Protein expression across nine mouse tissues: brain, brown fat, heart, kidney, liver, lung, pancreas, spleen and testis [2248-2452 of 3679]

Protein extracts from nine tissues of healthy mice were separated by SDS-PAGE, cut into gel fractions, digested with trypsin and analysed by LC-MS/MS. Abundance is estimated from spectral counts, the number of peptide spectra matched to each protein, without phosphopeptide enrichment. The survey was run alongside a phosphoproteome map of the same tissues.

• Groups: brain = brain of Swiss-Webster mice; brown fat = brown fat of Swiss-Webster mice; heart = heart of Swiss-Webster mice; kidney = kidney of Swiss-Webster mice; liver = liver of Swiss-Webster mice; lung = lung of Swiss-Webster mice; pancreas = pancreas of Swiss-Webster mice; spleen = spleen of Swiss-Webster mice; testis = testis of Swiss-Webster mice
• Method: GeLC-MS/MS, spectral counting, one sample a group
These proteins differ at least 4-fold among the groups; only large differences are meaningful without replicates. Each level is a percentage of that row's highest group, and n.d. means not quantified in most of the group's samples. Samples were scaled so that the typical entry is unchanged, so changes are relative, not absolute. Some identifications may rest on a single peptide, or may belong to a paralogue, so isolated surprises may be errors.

gene_name,protein_name,brain,brown fat,heart,kidney,liver,lung,pancreas,spleen,testis
Lgmn,Legumain,32,13,36,100,54,53,17,77,43
Lyplal1,Lysophospholipase-like protein 1,36,13,5,100,80,n.d.,29,3,14
Gas2,Growth arrest-specific protein 2,n.d.,n.d.,n.d.,100,8,4,n.d.,3,n.d.
Ctsz,Cathepsin Z,8,64,21,100,63,64,6,84,29
Npc2,NPC intracellular cholesterol transporter 2,40,51,21,100,63,99,29,35,46
Pigs,GPI-anchor transamidase component PIGS,16,32,46,26,21,28,23,52,100
Cog5,Conserved oligomeric Golgi complex subunit 5,8,26,15,19,8,32,35,32,100
Gtf3c1,General transcription factor 3C polypeptide 1,61,n.d.,21,n.d.,4,7,64,16,100
Sil1,Nucleotide exchange factor SIL1,4,n.d.,n.d.,4,n.d.,4,23,6,100
Syap1,Synapse-associated protein 1,28,26,10,41,13,25,47,23,100
Pde1c,"Dual specificity calcium/calmodulin-dependent 3',5'-cyclic nucleotide phosphodiesterase 1C",4,n.d.,21,n.d.,n.d.,n.d.,n.d.,n.d.,100
Bub3,Mitotic checkpoint protein BUB3,73,19,31,48,29,25,52,93,100
Plcd1,"1-phosphatidylinositol 4,5-bisphosphate phosphodiesterase delta-1",40,58,82,30,n.d.,78,52,16,100
Ugcgl2,Ugcgl2 protein,4,n.d.,n.d.,n.d.,n.d.,4,n.d.,n.d.,100
Ngly1,Peptide-N(4)-(N-acetyl-beta-glucosaminyl)asparagine amidase,4,6,10,11,8,14,29,29,100
Ppt1,Palmitoyl-protein thioesterase 1,56,6,36,44,50,46,35,52,100
Usp8,Ubiquitin carboxyl-terminal hydrolase 8,69,19,15,n.d.,21,67,47,58,100
Stab1,Stabilin-1,4,58,67,19,80,21,52,29,100
Sri,Sorcin,61,19,46,93,80,89,58,100,36
Crlf3,Cytokine receptor-like factor 3,n.d.,6,5,n.d.,4,25,n.d.,100,25
Prkcd,Protein kinase C delta type,52,n.d.,n.d.,37,n.d.,57,n.d.,100,4
Steap3,Metalloreductase STEAP3,n.d.,13,10,7,13,81,12,100,7
Dazap1,DAZ-associated protein 1,12,6,26,67,21,35,23,100,46
Bank1,B-cell scaffold protein with ankyrin repeats,n.d.,n.d.,5,n.d.,n.d.,n.d.,n.d.,100,n.d.
Cd74,H-2 class II histocompatibility antigen gamma chain,n.d.,n.d.,n.d.,n.d.,4,28,n.d.,100,n.d.
Rbbp4,Histone-binding protein RBBP4,24,26,26,67,17,25,23,100,93
Gm2000,60S ribosomal protein L35,12,26,10,11,38,29,100,26,25
Nmt1,Glycylpeptide N-tetradecanoyltransferase 1,33,39,26,19,30,50,100,55,43
Xrn1,5'-3' exoribonuclease 1,16,6,10,n.d.,4,18,100,75,n.d.
Gnai3,Guanine nucleotide-binding protein G(i) subunit alpha-3,45,13,5,52,38,61,100,52,36
Gm5409,Try10-like trypsinogen,20,58,36,45,72,32,100,10,n.d.
Qsox2,Sulfhydryl oxidase 2,n.d.,13,n.d.,n.d.,n.d.,n.d.,100,3,22
Rbm3,RNA-binding protein 3,28,32,26,11,38,50,100,49,50
Rbm47,RNA-binding protein 47,n.d.,6,n.d.,30,13,7,100,n.d.,n.d.
Gm10086,hypothetical protein,8,13,5,19,38,18,100,26,14
Rpl11,Large ribosomal subunit protein uL5,8,26,36,22,30,32,100,42,32
Amy1,Alpha-amylase 1,n.d.,13,n.d.,4,n.d.,11,100,3,n.d.
Kit,Mast/stem cell growth factor receptor Kit,45,n.d.,n.d.,n.d.,n.d.,100,n.d.,3,11
Ctsc,Dipeptidyl peptidase 1,n.d.,n.d.,10,11,68,100,24,59,14
Mapk14,Mitogen-activated protein kinase 14,12,32,42,34,30,100,6,88,40
Cav2,Caveolin-2,n.d.,84,16,15,n.d.,100,6,3,14
Maoa,Amine oxidase [flavin-containing] A,4,45,10,41,17,100,71,7,11
Mrpl4,Large ribosomal subunit protein uL4m,45,86,100,34,17,7,12,23,11
Plod1,"Procollagen-lysine,2-oxoglutarate 5-dioxygenase 1",4,33,100,19,26,62,n.d.,3,n.d.
Anxa7,Annexin A7,50,79,100,87,34,65,30,76,18
Sgcd,Delta-sarcoglycan,n.d.,7,100,n.d.,n.d.,7,n.d.,n.d.,n.d.
Atp5j2,"ATP synthase subunit f, mitochondrial",54,33,100,61,56,25,36,23,22
Dhrs11,Dehydrogenase/reductase SDR family member 11,4,26,100,23,9,29,n.d.,43,4
Mtpn,Myotrophin,100,53,21,54,43,66,48,63,74
Slc6a1,Sodium- and chloride-dependent GABA transporter 1,100,n.d.,n.d.,n.d.,n.d.,n.d.,n.d.,3,n.d.
Csnk2b,Casein kinase II subunit beta,100,13,32,38,26,15,24,23,52
Epha4,Ephrin type-A receptor 4,100,n.d.,11,n.d.,n.d.,n.d.,n.d.,n.d.,n.d.
Gng2,Guanine nucleotide-binding protein G(I)/G(S)/G(O) subunit gamma-2,100,n.d.,n.d.,8,4,29,n.d.,3,7
Vps26a,Vacuolar protein sorting-associated protein 26A,100,60,58,88,65,91,18,63,81
Wdr37,WD repeat-containing protein 37,100,13,21,4,n.d.,7,6,10,52
6330407J23Rik,Uncharacterized protein C6orf174 homolog,100,7,n.d.,n.d.,n.d.,n.d.,n.d.,n.d.,n.d.
Ubxn6,UBX domain-containing protein 6,100,20,5,8,n.d.,15,n.d.,17,66
Ppp2r2a,Serine/threonine-protein phosphatase 2A 55 kDa regulatory subunit B alpha isoform,100,60,85,34,13,22,30,50,41
Dut,Deoxyuridine 5'-triphosphate nucleotidohydrolase,4,7,32,23,13,15,n.d.,100,52
H2-K1,42 kDa protein,n.d.,20,11,19,22,33,24,100,15
Vac14,Protein VAC14 homolog,96,60,21,42,48,66,66,100,48
Ifi47,Putative uncharacterized protein,n.d.,n.d.,5,4,48,59,n.d.,100,n.d.
Psmb9,Proteasome subunit beta type-9,n.d.,7,5,11,78,59,24,100,11
Ilf3,Interleukin enhancer-binding factor 3,n.d.,13,21,15,4,44,60,100,96
Pld4,5'-3' exonuclease PLD4,n.d.,n.d.,n.d.,n.d.,n.d.,4,n.d.,100,n.d.
Ppox,Protoporphyrinogen oxidase,4,33,n.d.,8,4,4,6,100,7
Itgam,Integrin alpha-M,4,13,5,n.d.,n.d.,48,n.d.,100,4
Mbnl1,Muscleblind-like protein 1,n.d.,7,11,27,13,33,12,100,11
1300018I05Rik,FtsJ methyltransferase domain-containing protein 2,21,27,5,27,22,29,6,100,78
Coq4,"Ubiquinone biosynthesis protein COQ4 homolog, mitochondrial",8,100,32,61,43,n.d.,6,n.d.,n.d.
Mcee,"Methylmalonyl-CoA epimerase, mitochondrial",29,100,80,35,61,7,42,n.d.,n.d.
2310061I04Rik,hypothetical protein LOC69662,38,100,27,42,30,7,6,n.d.,15
Aox1,Aldehyde oxidase 1,4,100,11,n.d.,74,40,n.d.,n.d.,n.d.
Cox7a2l,Cox7a2l protein,29,100,59,69,35,22,36,7,33
Man2b2,Epididymis-specific alpha-mannosidase,n.d.,n.d.,n.d.,n.d.,n.d.,n.d.,n.d.,7,100
Cog7,Conserved oligomeric Golgi complex subunit 7,21,7,n.d.,15,n.d.,26,18,30,100
4930402H24Rik,Uncharacterized protein C20orf194 homolog,n.d.,27,5,4,4,4,n.d.,n.d.,100
Csnk2a2,Casein kinase II subunit alpha',63,n.d.,n.d.,n.d.,17,7,6,30,100
Csda,DNA-binding protein A,n.d.,33,32,8,17,26,97,57,100
Dnajc7,DnaJ homolog subfamily C member 7,33,53,5,8,13,22,18,53,100
Pnpo,Pyridoxine-5'-phosphate oxidase,50,13,16,35,100,29,18,53,n.d.
Bbox1,Gamma-butyrobetaine dioxygenase,4,n.d.,n.d.,n.d.,100,n.d.,n.d.,n.d.,n.d.
Kmo,Kynurenine 3-monooxygenase,n.d.,n.d.,n.d.,19,100,n.d.,n.d.,10,n.d.
Lss,Lanosterol synthase,21,27,n.d.,4,100,22,36,7,44
Stbd1,Starch-binding domain-containing protein 1,n.d.,n.d.,5,n.d.,100,11,n.d.,7,n.d.
Bax,Apoptosis regulator BAX,54,20,37,85,100,77,42,80,63
F5,Coagulation factor V,n.d.,n.d.,11,n.d.,100,7,n.d.,67,n.d.
Gchfr,GTP cyclohydrolase 1 feedback regulatory protein,4,20,n.d.,12,100,4,n.d.,n.d.,n.d.
Slc5a1,Sodium/glucose cotransporter 1,4,n.d.,n.d.,100,n.d.,n.d.,n.d.,n.d.,n.d.
Dao,D-amino-acid oxidase,13,n.d.,n.d.,100,n.d.,n.d.,n.d.,n.d.,n.d.
Lrrk2,Leucine-rich repeat serine/threonine-protein kinase 2,n.d.,n.d.,11,85,n.d.,100,n.d.,64,45
Tjp1,Tight junction protein 1,n.d.,27,48,31,9,100,6,17,22
Dennd3,DENN domain-containing protein 3,4,n.d.,n.d.,n.d.,n.d.,100,n.d.,17,n.d.
Acap2,"Arf-GAP with coiled-coil, ANK repeat and PH domain-containing protein 2",42,13,16,12,9,100,6,51,7
Sort1,Sortilin,38,40,n.d.,8,4,100,18,3,34
Trim16,Tripartite motif-containing protein 16,n.d.,n.d.,n.d.,n.d.,n.d.,100,18,n.d.,n.d.
F11r,Junctional adhesion molecule A,n.d.,20,27,27,35,100,12,7,15
Prkg1,cGMP-dependent protein kinase 1,13,7,22,19,n.d.,100,n.d.,10,n.d.
Bzw1,eIF5-mimic protein 2,35,21,22,52,40,42,81,100,84
Apaf1,Apoptotic protease-activating factor 1,n.d.,n.d.,11,n.d.,n.d.,38,6,100,23
LOC100044874,"MCG129835, isoform CRA_b",n.d.,62,22,20,22,49,n.d.,100,11
Umps,Uridine 5'-monophosphate synthase,13,7,n.d.,32,27,15,81,100,50
Pds5b,Sister chromatid cohesion protein PDS5 homolog B,30,7,22,48,31,19,19,100,38
Isg15,Ubiquitin-like protein ISG15,4,14,28,20,49,68,6,100,n.d.
Xrcc5,X-ray repair cross-complementing protein 5,n.d.,14,6,20,31,8,50,100,46
Stk4,Serine/threonine-protein kinase 4,n.d.,n.d.,n.d.,n.d.,n.d.,19,n.d.,100,31
Siglec1,Sialoadhesin,n.d.,14,6,n.d.,4,n.d.,6,100,8
Apbb1ip,Amyloid beta A4 precursor protein-binding family B member 1-interacting protein,4,n.d.,n.d.,n.d.,n.d.,15,n.d.,100,n.d.
Cyp39a1,24-hydroxycholesterol 7-alpha-hydroxylase,n.d.,n.d.,n.d.,n.d.,40,11,100,n.d.,n.d.
Upf2,Regulator of nonsense transcripts 2,26,21,6,4,9,8,100,62,73
Sec62,Translocation protein SEC62,9,21,6,24,22,19,100,28,11
Mtdh,Protein LYRIC,35,n.d.,11,64,99,34,100,35,15
Bet1,BET1 homolog,17,7,6,8,13,4,100,10,46
Ufsp2,Ufm1-specific protease 2,n.d.,n.d.,6,8,4,4,100,31,15
Nup214,Nuclear pore complex protein Nup214,26,14,11,4,4,53,100,79,88
Rps27l,Small ribosomal subunit protein eS27-like,4,7,6,16,49,n.d.,100,7,19
Tm9sf4,Transmembrane 9 superfamily member 4,n.d.,7,n.d.,28,22,4,100,31,15
Agtpbp1,Cytosolic carboxypeptidase 1,26,n.d.,17,n.d.,n.d.,8,100,n.d.,4
Slc35b1,Solute carrier family 35 member B1,n.d.,n.d.,n.d.,n.d.,n.d.,n.d.,100,3,8
Ptgr1,Prostaglandin reductase 1,4,7,28,28,23,69,25,45,100
Hspbp1,Hsp70-binding protein 1,35,14,22,16,5,38,25,83,100
Pgm3,Phosphoacetylglucosamine mutase,39,n.d.,22,40,41,15,31,28,100
Rdh11,Retinol dehydrogenase 11,61,n.d.,11,32,77,38,13,31,100
Pvrl2,Poliovirus receptor-related protein 2,n.d.,7,17,4,14,8,n.d.,n.d.,100
Snrpd2,Small nuclear ribonucleoprotein Sm D2,39,7,n.d.,32,27,19,56,31,100
Scyl1,N-terminal kinase-like protein,35,62,17,36,36,65,94,56,100
Psmd4,26S proteasome non-ATPase regulatory subunit 4,52,35,22,52,36,38,75,73,100
Copg2,Coatomer subunit gamma-2,43,14,17,28,36,69,56,80,100
B230208H17Rik,Putative GTP-binding protein Parf,100,14,n.d.,4,18,19,63,24,35
Sfxn5,Sideroflexin-5,100,83,n.d.,44,18,n.d.,6,n.d.,n.d.
Epdr1,Mammalian ependymin-related protein 1,100,n.d.,17,4,5,15,n.d.,10,n.d.
Kcnab2,Voltage-gated potassium channel subunit beta-2,100,n.d.,n.d.,n.d.,n.d.,n.d.,n.d.,21,n.d.
Nt5c,"5'(3')-deoxyribonucleotidase, cytosolic type",100,14,22,28,68,61,25,56,85
C2cd2l,Phospholipid transfer protein C2CD2L,100,n.d.,n.d.,20,9,n.d.,n.d.,n.d.,n.d.
Mtap7d1,MAP7 domain-containing protein 1,100,n.d.,89,n.d.,n.d.,42,6,3,n.d.
Pex5l,PEX5-related protein,100,n.d.,n.d.,n.d.,n.d.,n.d.,n.d.,n.d.,15
Amdhd2,N-acetylglucosamine-6-phosphate deacetylase,n.d.,14,n.d.,100,5,4,6,31,50
Cml1,camello-like 1,n.d.,n.d.,n.d.,100,95,n.d.,19,n.d.,n.d.
Naalad2,N-acetylated-alpha-linked acidic dipeptidase 2,4,21,100,48,5,84,n.d.,n.d.,42
Pdk1,"[Pyruvate dehydrogenase (acetyl-transferring)] kinase isozyme 1, mitochondrial",13,83,100,40,5,n.d.,19,10,23
Stoml2,"Stomatin-like protein 2, mitochondrial",57,91,22,56,100,50,63,59,54
Pex6,Peroxisomal ATPase PEX6,4,7,6,20,100,4,n.d.,3,50
Mrpl12,Large ribosomal subunit protein bL12m,70,70,95,72,100,23,38,31,31
Txndc12,Thioredoxin domain-containing protein 12,26,28,61,44,100,46,32,7,77
Unc45a,Protein unc-45 homolog A,4,14,6,64,59,100,25,46,23
Dock6,Dedicator of cytokinesis protein 6,n.d.,7,56,8,n.d.,100,6,4,27
Fam65a,Protein FAM65A,53,21,50,n.d.,n.d.,100,n.d.,4,n.d.
Arap3,"Arf-GAP with Rho-GAP domain, ANK repeat and PH domain-containing protein 3",n.d.,21,45,8,n.d.,100,n.d.,4,n.d.
Myo1f,Unconventional myosin-If,n.d.,n.d.,17,16,33,31,26,100,n.d.
Plbd1,Phospholipase B-like 1,n.d.,29,6,4,33,12,n.d.,100,16
Ankrd44,Serine/threonine-protein phosphatase 6 regulatory ankyrin repeat subunit B,n.d.,7,11,4,9,82,n.d.,100,8
Sephs1,"Selenide, water dikinase 1",40,14,29,53,51,43,45,100,32
Rac2,Ras-related C3 botulinum toxin substrate 2,n.d.,n.d.,n.d.,n.d.,n.d.,31,n.d.,100,4
Nmral1,NmrA-like family domain-containing protein 1,36,n.d.,23,8,42,16,32,100,12
Pik3r1,Phosphatidylinositol 3-kinase regulatory subunit alpha,31,21,11,12,23,55,n.d.,100,4
Casp3,Caspase-3,58,7,17,29,28,47,n.d.,100,12
Ppp2r5a,Serine/threonine-protein phosphatase 2A 56 kDa regulatory subunit alpha isoform,31,100,69,29,19,55,19,72,n.d.
Sgpl1,Sphingosine-1-phosphate lyase 1,18,100,11,25,47,27,52,36,40
Pnpla8,Calcium-independent phospholipase A2-gamma,27,100,11,8,9,n.d.,n.d.,n.d.,4
Mylpf,"Myosin regulatory light chain 2, skeletal muscle isoform",n.d.,100,n.d.,n.d.,n.d.,12,n.d.,n.d.,n.d.
Ndufb3,NADH dehydrogenase [ubiquinone] 1 beta subcomplex subunit 3,31,100,63,66,28,8,26,7,32
Slc25a19,Mitochondrial thiamine pyrophosphate carrier,13,100,6,21,n.d.,n.d.,n.d.,n.d.,n.d.
Kpna4,Importin subunit alpha-3,50,36,40,21,14,75,52,54,100
Ptma,Prothymosin alpha,86,58,35,54,75,16,52,29,100
Sephs2,"Selenide, water dikinase 2",5,22,12,87,89,4,59,7,100
Ap1gbp1,AP1 subunit gamma-binding protein 1,77,7,6,n.d.,n.d.,32,59,29,100
Kif3b,Kinesin-like protein KIF3B,45,n.d.,n.d.,17,n.d.,8,7,n.d.,100
Dtymk,Thymidylate kinase,18,n.d.,35,37,52,16,26,83,100
Gm6158,similar to hCG1782167,50,29,17,33,38,44,91,51,100
D030074E01Rik,MKIAA1012 protein,27,58,29,83,28,55,13,36,100
Cog2,Conserved oligomeric Golgi complex subunit 2,27,7,6,4,23,24,13,51,100
Cog3,Conserved oligomeric Golgi complex subunit 3,9,n.d.,6,12,9,12,26,18,100
Anapc1,Anaphase-promoting complex subunit 1,68,22,58,66,n.d.,99,52,97,100
Wdr54,WD repeat-containing protein 54,23,n.d.,n.d.,n.d.,n.d.,n.d.,n.d.,n.d.,100
Glt25d1,Glycosyltransferase 25 family member 1,n.d.,43,35,25,56,87,7,79,100
Ddhd1,Phospholipase DDHD1,45,14,n.d.,n.d.,14,4,n.d.,4,100
Cyct,"Cytochrome c, testis-specific",5,n.d.,6,n.d.,n.d.,n.d.,n.d.,n.d.,100
Rbbp9,Serine hydrolase RBBP9,86,51,17,100,38,88,79,40,64
Hint2,Adenosine 5'-monophosphoramidase HINT2,36,51,41,100,71,44,46,11,48
Ugt3a1,UDP-glucuronosyltransferase 3A1,n.d.,n.d.,n.d.,100,19,n.d.,n.d.,n.d.,n.d.
Slc7a8,Large neutral amino acids transporter small subunit 2,5,n.d.,n.d.,100,n.d.,n.d.,72,n.d.,16
Rgs7,Regulator of G-protein signaling 7,100,7,n.d.,n.d.,n.d.,n.d.,n.d.,n.d.,n.d.
Arhgef7,Rho guanine nucleotide exchange factor 7,100,29,35,4,5,60,13,44,32
Arfgap1,ADP-ribosylation factor GTPase-activating protein 1,100,14,17,29,5,20,79,40,32
Dip2a,Disco-interacting protein 2 homolog A,100,14,12,n.d.,n.d.,16,n.d.,4,n.d.
Ubqln2,Ubiquilin-2,100,7,23,21,5,40,20,40,20
Cnrip1,CB1 cannabinoid receptor-interacting protein 1,100,14,6,8,9,24,7,15,12
1110049F12Rik,UPF0424 protein C1orf128 homolog,100,7,12,4,24,20,20,33,24
Enoph1,Enolase-phosphatase E1,100,7,12,25,24,24,7,22,28
Map2k4,Dual specificity mitogen-activated protein kinase kinase 4,100,14,35,8,24,20,46,51,52
Palm,Paralemmin-1,100,n.d.,17,58,9,20,n.d.,7,12
Cend1,Cell cycle exit and neuronal differentiation protein 1,100,7,6,n.d.,n.d.,n.d.,n.d.,n.d.,n.d.
Klraq1,KLRAQ motif-containing protein 1,100,22,17,92,33,56,7,58,24
Ppfia2,Liprin-alpha-2,100,n.d.,12,17,5,12,26,11,4
Mink1,Misshapen-like kinase 1,100,n.d.,6,4,n.d.,12,7,n.d.,n.d.
Tom1l2,TOM1-like protein 2,100,n.d.,52,29,n.d.,12,n.d.,4,20
Cab39,Calcium-binding protein 39,87,44,76,50,24,100,26,66,61
Plod3,Multifunctional procollagen lysine hydroxylase and glycosyltransferase LH3,n.d.,7,47,38,9,100,n.d.,40,32
Rnf20,E3 ubiquitin-protein ligase BRE1A,23,51,17,29,43,100,79,80,57
Nedd4l,E3 ubiquitin-protein ligase NEDD4-like,73,58,52,29,24,100,53,22,20
Yes1,Tyrosine-protein kinase Yes,14,51,17,34,43,100,53,51,44
Htatip2,Protein HTATIP2,n.d.,15,12,n.d.,100,4,n.d.,37,57
Cyp27a1,"Sterol 26-hydroxylase, mitochondrial",n.d.,22,n.d.,4,100,12,7,4,12
A1cf,APOBEC1 complementation factor,n.d.,n.d.,n.d.,8,100,n.d.,7,n.d.,n.d.
Cdipt,CDP-diacylglycerol--inositol 3-phosphatidyltransferase,69,22,29,42,100,56,53,48,28